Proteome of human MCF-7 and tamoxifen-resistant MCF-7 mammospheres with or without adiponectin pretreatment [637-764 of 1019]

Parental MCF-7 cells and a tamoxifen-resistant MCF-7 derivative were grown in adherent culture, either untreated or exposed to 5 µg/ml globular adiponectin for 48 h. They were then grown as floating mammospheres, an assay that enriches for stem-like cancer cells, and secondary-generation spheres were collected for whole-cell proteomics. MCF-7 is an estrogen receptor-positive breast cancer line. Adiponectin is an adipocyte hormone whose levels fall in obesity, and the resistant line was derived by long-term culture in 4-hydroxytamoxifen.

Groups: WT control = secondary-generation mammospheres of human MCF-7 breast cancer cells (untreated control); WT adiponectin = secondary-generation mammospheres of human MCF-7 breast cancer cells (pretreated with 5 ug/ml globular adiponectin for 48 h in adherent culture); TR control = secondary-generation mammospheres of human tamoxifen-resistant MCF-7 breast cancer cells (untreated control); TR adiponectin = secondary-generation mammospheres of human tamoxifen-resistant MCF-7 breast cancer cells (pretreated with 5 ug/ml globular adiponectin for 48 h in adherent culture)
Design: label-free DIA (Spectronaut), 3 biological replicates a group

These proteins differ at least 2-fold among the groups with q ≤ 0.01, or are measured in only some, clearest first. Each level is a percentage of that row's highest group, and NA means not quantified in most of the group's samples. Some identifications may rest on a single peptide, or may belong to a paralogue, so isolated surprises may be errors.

Translation initiation factor eIF2B subunit alpha (EIF2B1) — WT control = 100, WT adiponectin = 93, TR control = 44, TR adiponectin = 45
Rhophilin-2 (RHPN2) — WT control = 100, WT adiponectin = 95, TR control = 46, TR adiponectin = 47
Arylamine N-acetyltransferase 1 (NAT1) — WT control = 65, WT adiponectin = 100, TR control = 43, TR adiponectin = 29
Copper homeostasis protein cutC homolog (CUTC) — WT control = 36, WT adiponectin = 55, TR control = 83, TR adiponectin = 100
SWI/SNF-related matrix-associated actin-dependent regulator of chromatin subfamily A containing DEAD/H box 1 (SMARCAD1) — WT control = 49, WT adiponectin = 54, TR control = 93, TR adiponectin = 100
Kinesin light chain (KLC1) — WT control = 20, WT adiponectin = 31, TR control = 85, TR adiponectin = 100
Activity-dependent neuroprotector homeobox protein 2 (ADNP2) — WT control = 27, WT adiponectin = 44, TR control = 96, TR adiponectin = 100
Ral GTPase-activating protein subunit alpha-2 (RALGAPA2) — WT control = 91, WT adiponectin = 100, TR control = 30, TR adiponectin = 24
Ubiquilin-1 (UBQLN1) — WT control = 53, WT adiponectin = 46, TR control = 100, TR adiponectin = 89
Protrudin (ZFYVE27) — WT control = 100, WT adiponectin = 91, TR control = 46, TR adiponectin = 40
Pleckstrin homology domain-containing family A member 6 (PLEKHA6) — WT control = 100, WT adiponectin = 100, TR control = 51, TR adiponectin = 48
Phospholipid-transporting ATPase IG (ATP11C) — WT control = 54, WT adiponectin = 38, TR control = 100, TR adiponectin = 96
COP9 signalosome complex subunit 9 (COPS9) — WT control = 100, WT adiponectin = 96, TR control = 36, TR adiponectin = 25
FERM, ARHGEF and pleckstrin domain-containing protein 2 (FARP2) — WT control = 38, WT adiponectin = 33, TR control = 100, TR adiponectin = 93
Nucleoside diphosphate kinase homolog 7 (NME7) — WT control = 85, WT adiponectin = 100, TR control = 25, TR adiponectin = 44
Ankyrin repeat and IBR domain-containing protein 1 (ANKIB1) — WT control = 100, WT adiponectin = 90, TR control = 31, TR adiponectin = 35
Protein arginine N-methyltransferase 9 (PRMT9) — WT control = 38, WT adiponectin = 41, TR control = 87, TR adiponectin = 100
Dihydropyrimidinase-related protein 5 (DPYSL5) — WT control = 100, WT adiponectin = 97, TR control = 49, TR adiponectin = 39
Transmembrane protein 256 (TMEM256) — WT control = 100, WT adiponectin = 89, TR control = 55, TR adiponectin = 49
Paralemmin-3 (PALM3) — WT control = 100, WT adiponectin = 97, TR control = 51, TR adiponectin = 33
Equilibrative nucleoside transporter 3 (SLC29A3) — WT control = 20, WT adiponectin = 28, TR control = 100, TR adiponectin = 99
Serine hydrolase BPHL (BPHL) — WT control = 92, WT adiponectin = 100, TR control = 50, TR adiponectin = 49
Deoxyribonuclease-1-like 1 (DNASE1L1) — WT control = 100, WT adiponectin = 89, TR control = 43, TR adiponectin = 24
Endothelin-converting enzyme 1 (ECE1) — WT control = 53, WT adiponectin = 48, TR control = 97, TR adiponectin = 100
Biogenesis of lysosome-related organelles complex 1 subunit 2 (BLOC1S2) — WT control = 100, WT adiponectin = 100, TR control = 47, TR adiponectin = 50
Ankyrin repeat domain-containing protein 50 (ANKRD50) — WT control = 100, WT adiponectin = 96, TR control = 57, TR adiponectin = 40
Receptor-type tyrosine-protein phosphatase eta (PTPRJ) — WT control = 46, WT adiponectin = 43, TR control = 100, TR adiponectin = 87
Dynein light chain Tctex-type 3 (DYNLT3) — WT control = 100, WT adiponectin = 95, TR control = 54, TR adiponectin = 47
Succinate dehydrogenase assembly factor 1, mitochondrial (SDHAF1) — WT control = 27, WT adiponectin = 52, TR control = 66, TR adiponectin = 100
Microtubule nucleation factor SSNA1 (SSNA1) — WT control = 100, WT adiponectin = 93, TR control = 48, TR adiponectin = 53
Elongation factor 1-beta (EEF1B2) — WT control = 53, WT adiponectin = 49, TR control = 100, TR adiponectin = 89
PWWP domain-containing protein 2B (PWWP2B) — WT control = 37, WT adiponectin = 58, TR control = 100, TR adiponectin = 100
Kelch-like protein 22 (KLHL22) — WT control = 88, WT adiponectin = 100, TR control = 29, TR adiponectin = 29
Protein FAM234B (FAM234B) — WT control = 93, WT adiponectin = 100, TR control = 31, TR adiponectin = 43
Tyrosine-protein kinase SYK (SYK) — WT control = 48, WT adiponectin = 48, TR control = 100, TR adiponectin = 98
Zinc finger protein 3 (ZNF3) — WT control = 32, WT adiponectin = 21, TR control = 35, TR adiponectin = 100
Double-stranded RNA-specific editase 1 (ADARB1) — WT control = 97, WT adiponectin = 100, TR control = 32, TR adiponectin = 24
Leukocyte surface antigen CD47 (CD47) — WT control = 29, WT adiponectin = 34, TR control = 87, TR adiponectin = 100
Kelch-like ECH-associated protein 1 (KEAP1) — WT control = 43, WT adiponectin = 44, TR control = 80, TR adiponectin = 100
Thrombospondin-1 (THBS1) — WT control = 44, WT adiponectin = 57, TR control = 100, TR adiponectin = 93
Sterol-4-alpha-carboxylate 3-dehydrogenase, decarboxylating (NSDHL) — WT control = 100, WT adiponectin = 96, TR control = 51, TR adiponectin = 48
Plexin-A1 (PLXNA1) — WT control = 38, WT adiponectin = 40, TR control = 89, TR adiponectin = 100
Coiled-coil domain-containing protein 43 (CCDC43) — WT control = 100, WT adiponectin = 94, TR control = 48, TR adiponectin = 46
Zinc finger protein 574 (ZNF574) — WT control = 34, WT adiponectin = 43, TR control = 89, TR adiponectin = 100
Serine/threonine-protein kinase LMTK2 (LMTK2) — WT control = 100, WT adiponectin = 96, TR control = 53, TR adiponectin = 47
Small ribosomal subunit protein uS11m (MRPS11) — WT control = 39, WT adiponectin = 39, TR control = 100, TR adiponectin = 90
Alpha/beta hydrolase domain-containing protein 17C (ABHD17C) — WT control = 41, WT adiponectin = 45, TR control = 93, TR adiponectin = 100
Ribonuclease P protein subunit p20 (POP7) — WT control = 97, WT adiponectin = 100, TR control = 60, TR adiponectin = 47
F-BAR domain only protein 2 (FCHO2) — WT control = 86, WT adiponectin = 100, TR control = 36, TR adiponectin = 52
Protein MAL2 (MAL2) — WT control = 46, WT adiponectin = 47, TR control = 97, TR adiponectin = 100
Leucine repeat adapter protein 25 (FAM89B) — WT control = 100, WT adiponectin = 99, TR control = 47, TR adiponectin = 52
Histone H2A type 2-B (H2AC21) — WT control = 100, WT adiponectin = 85, TR control = 51, TR adiponectin = 44
Ribosomal protein S6 kinase alpha-5 (RPS6KA5) — WT control = 92, WT adiponectin = 100, TR control = 43, TR adiponectin = 45
Ribosomal protein uL30-like (RPL7L1) — WT control = 37, WT adiponectin = 53, TR control = 76, TR adiponectin = 100
14-3-3 protein epsilon (YWHAE) — WT control = 100, WT adiponectin = 98, TR control = 50, TR adiponectin = 50
BLOC-1-related complex subunit 6 (BORCS6) — WT control = 94, WT adiponectin = 100, TR control = 39, TR adiponectin = 43
Espin (ESPN) — WT control = 36, WT adiponectin = 28, TR control = 48, TR adiponectin = 100
tRNA wybutosine-synthesizing protein 4 (LCMT2) — WT control = 46, WT adiponectin = 38, TR control = 100, TR adiponectin = 80
Ribosome quality control complex subunit NEMF (NEMF) — WT control = 99, WT adiponectin = 100, TR control = 41, TR adiponectin = 56
Transforming growth factor beta-3 proprotein (TGFB3) — WT control = 56, WT adiponectin = 38, TR control = 86, TR adiponectin = 100
E3 SUMO-protein ligase CBX4 (CBX4) — WT control = 83, WT adiponectin = 100, TR control = 46, TR adiponectin = 48
Glycogen phosphorylase, liver form (PYGL) — WT control = 76, WT adiponectin = 100, TR control = 37, TR adiponectin = 41
Protein Mis18-alpha (MIS18A) — WT control = 32, WT adiponectin = 43, TR control = 99, TR adiponectin = 100
Cyclic AMP-dependent transcription factor ATF-1 (ATF1) — WT control = 22, WT adiponectin = 100, TR control = 72, TR adiponectin = 54
Guanidinoacetate N-methyltransferase (GAMT) — WT control = 96, WT adiponectin = 100, TR control = 47, TR adiponectin = 37
RNA-binding protein PNO1 (PNO1) — WT control = 53, WT adiponectin = 49, TR control = 100, TR adiponectin = 99
E3 ubiquitin-protein ligase ZNRF2 (ZNRF2) — WT control = 100, WT adiponectin = 95, TR control = 41, TR adiponectin = 44
E3 SUMO-protein ligase ZBED1 (ZBED1) — WT control = 33, WT adiponectin = 47, TR control = 98, TR adiponectin = 100
Receptor tyrosine-protein kinase erbB-4 (ERBB4) — WT control = 100, WT adiponectin = 95, TR control = 48, TR adiponectin = 29
Histone acetyltransferase type B catalytic subunit (HAT1) — WT control = 47, WT adiponectin = 48, TR control = 95, TR adiponectin = 100
Chromobox protein homolog 1 (CBX1) — WT control = 69, WT adiponectin = 100, TR control = 32, TR adiponectin = 32
Cytochrome c oxidase assembly factor 5 (COA5) — WT control = 43, WT adiponectin = 46, TR control = 98, TR adiponectin = 100
Metal cation symporter ZIP8 (SLC39A8) — WT control = 51, WT adiponectin = 38, TR control = 100, TR adiponectin = 81
DnaJ homolog subfamily C member 15 (DNAJC15) — WT control = 52, WT adiponectin = 39, TR control = 97, TR adiponectin = 100
Acyl-CoA-binding domain-containing protein 6 (ACBD6) — WT control = 98, WT adiponectin = 100, TR control = 47, TR adiponectin = 49
Speckle targeted PIP5K1A-regulated poly(A) polymerase (TUT1) — WT control = 45, WT adiponectin = 40, TR control = 100, TR adiponectin = 92
Sorbitol dehydrogenase (SORD) — WT control = 100, WT adiponectin = 84, TR control = 47, TR adiponectin = 47
BolA-like protein 1 (BOLA1) — WT control = 100, WT adiponectin = 96, TR control = 59, TR adiponectin = 49
Myeloid-associated differentiation marker (MYADM) — WT control = 29, WT adiponectin = 29, TR control = 100, TR adiponectin = 82
Transmembrane protein 62 (TMEM62) — WT control = 33, WT adiponectin = 64, TR control = 70, TR adiponectin = 100
AP-3 complex subunit sigma-1 (AP3S1) — WT control = 100, WT adiponectin = 98, TR control = 46, TR adiponectin = 46
Phospholipid transfer protein C2CD2L (C2CD2L) — WT control = 98, WT adiponectin = 100, TR control = 45, TR adiponectin = 58
Transmembrane protein 187 (TMEM187) — WT control = 79, WT adiponectin = 100, TR control = 41, TR adiponectin = 44
Vasorin (VASN) — WT control = 67, WT adiponectin = 31, TR control = 95, TR adiponectin = 100
Obscurin-like protein 1 (OBSL1) — WT control = 36, WT adiponectin = 40, TR control = 99, TR adiponectin = 100
Sodium/myo-inositol cotransporter (SLC5A3) — WT control = 52, WT adiponectin = 32, TR control = 80, TR adiponectin = 100
DNA polymerase beta (POLB) — WT control = 100, WT adiponectin = 93, TR control = 41, TR adiponectin = 44
Twisted gastrulation protein homolog 1 (TWSG1) — WT control = 32, WT adiponectin = 74, TR control = 100, TR adiponectin = 91
Peroxisomal leader peptide-processing protease (TYSND1) — WT control = 95, WT adiponectin = 100, TR control = 48, TR adiponectin = 48
RING1 and YY1-binding protein (RYBP) — WT control = 25, WT adiponectin = 63, TR control = 84, TR adiponectin = 100
Nesprin-2 (SYNE2) — WT control = 100, WT adiponectin = 91, TR control = 31, TR adiponectin = 34
Kinesin-like protein KIF20A (KIF20A) — WT control = 51, WT adiponectin = 44, TR control = 100, TR adiponectin = 88
Semaphorin-4C (SEMA4C) — WT control = 50, WT adiponectin = 44, TR control = 95, TR adiponectin = 100
Protein HIRA (HIRA) — WT control = 54, WT adiponectin = 42, TR control = 100, TR adiponectin = 100
E3 ubiquitin-protein ligase TRAF7 (TRAF7) — WT control = 46, WT adiponectin = 47, TR control = 100, TR adiponectin = 96
ATP-dependent DNA helicase DDX31 (DDX31) — WT control = 49, WT adiponectin = 45, TR control = 94, TR adiponectin = 100
Zinc finger protein 444 (ZNF444) — WT control = 31, WT adiponectin = 31, TR control = 100, TR adiponectin = 93
Solute carrier family 38 member 10 (SLC38A10) — WT control = 88, WT adiponectin = 100, TR control = 61, TR adiponectin = 39
CD276 antigen (CD276) — WT control = 52, WT adiponectin = 45, TR control = 95, TR adiponectin = 100
ASNSD1 upstream open reading frame protein (ASDURF) — WT control = 25, WT adiponectin = 36, TR control = 92, TR adiponectin = 100
Calcineurin B homologous protein 1 (CHP1) — WT control = 35, WT adiponectin = 37, TR control = 88, TR adiponectin = 100
Translin-associated factor X-interacting protein 1 (TSNAXIP1) — WT control = 43, WT adiponectin = 52, TR control = 100, TR adiponectin = 90
Arylsulfatase A (ARSA) — WT control = 98, WT adiponectin = 100, TR control = 48, TR adiponectin = 45
Septin-9 (SEPTIN9) — WT control = 95, WT adiponectin = 100, TR control = 49, TR adiponectin = 49
Rap1 GTPase-activating protein 2 (RAP1GAP2) — WT control = 100, WT adiponectin = 93, TR control = 39, TR adiponectin = 58
Serine/threonine-protein kinase Sgk3 (SGK3) — WT control = 100, WT adiponectin = 80, TR control = 24, TR adiponectin = 35
Inactive tyrosine-protein kinase 7 (PTK7) — WT control = 48, WT adiponectin = 49, TR control = 94, TR adiponectin = 100
KN motif and ankyrin repeat domain-containing protein 1 (KANK1) — WT control = 32, WT adiponectin = 41, TR control = 99, TR adiponectin = 100
NADH-ubiquinone oxidoreductase chain 5 (MT-ND5) — WT control = 44, WT adiponectin = 52, TR control = 100, TR adiponectin = 89
Serine/threonine-protein phosphatase 4 regulatory subunit 3B (PPP4R3B) — WT control = 47, WT adiponectin = 46, TR control = 100, TR adiponectin = 92
Band 4.1-like protein 4B (EPB41L4B) — WT control = 45, WT adiponectin = 31, TR control = 99, TR adiponectin = 100
Pre-rRNA-processing protein TSR2 homolog (TSR2) — WT control = 100, WT adiponectin = 85, TR control = 51, TR adiponectin = 47
DnaJ homolog subfamily C member 5 (DNAJC5) — WT control = 100, WT adiponectin = 93, TR control = 59, TR adiponectin = 47
Major prion protein (PRNP) — WT control = 46, WT adiponectin = 48, TR control = 100, TR adiponectin = 96
SRA stem-loop-interacting RNA-binding protein, mitochondrial (SLIRP) — WT control = 38, WT adiponectin = 39, TR control = 100, TR adiponectin = 93
Peroxisomal coenzyme A diphosphatase NUDT7 (NUDT7) — WT control = 40, WT adiponectin = 38, TR control = 100, TR adiponectin = 97
Lysophosphatidylcholine acyltransferase 2 (LPCAT2) — WT control = 100, WT adiponectin = 94, TR control = 33, TR adiponectin = 38
Beta/gamma crystallin domain-containing protein 1 (CRYBG1) — WT control = 50, WT adiponectin = 25, TR control = 95, TR adiponectin = 100
CDKN2A-interacting protein (CDKN2AIP) — WT control = 88, WT adiponectin = 100, TR control = 49, TR adiponectin = 52
Succinate dehydrogenase [ubiquinone] flavoprotein subunit, mitochondrial (SDHA) — WT control = 47, WT adiponectin = 38, TR control = 100, TR adiponectin = 91
tRNA (guanosine(18)-2'-O)-methyltransferase TARBP1 (TARBP1) — WT control = 85, WT adiponectin = 100, TR control = 33, TR adiponectin = 43
Proline-rich protein 36 (PRR36) — WT control = 97, WT adiponectin = 100, TR control = 28, TR adiponectin = 38
DnaJ homolog subfamily B member 2 (DNAJB2) — WT control = 57, WT adiponectin = 100, TR control = 34, TR adiponectin = 28
Single-stranded DNA-binding protein, mitochondrial (SSBP1) — WT control = 34, WT adiponectin = 50, TR control = 100, TR adiponectin = 91
Cytochrome c oxidase subunit 3 (MT-CO3) — WT control = 55, WT adiponectin = 43, TR control = 100, TR adiponectin = 76
Uncharacterized protein C11orf98 (C11orf98) — WT control = 59, WT adiponectin = 46, TR control = 100, TR adiponectin = 83
E3 ubiquitin-protein ligase TRIM65 (TRIM65) — WT control = 87, WT adiponectin = 100, TR control = 26, TR adiponectin = 39
Inactive tyrosine-protein kinase PRAG1 (PRAG1) — WT control = 38, WT adiponectin = 44, TR control = 100, TR adiponectin = 98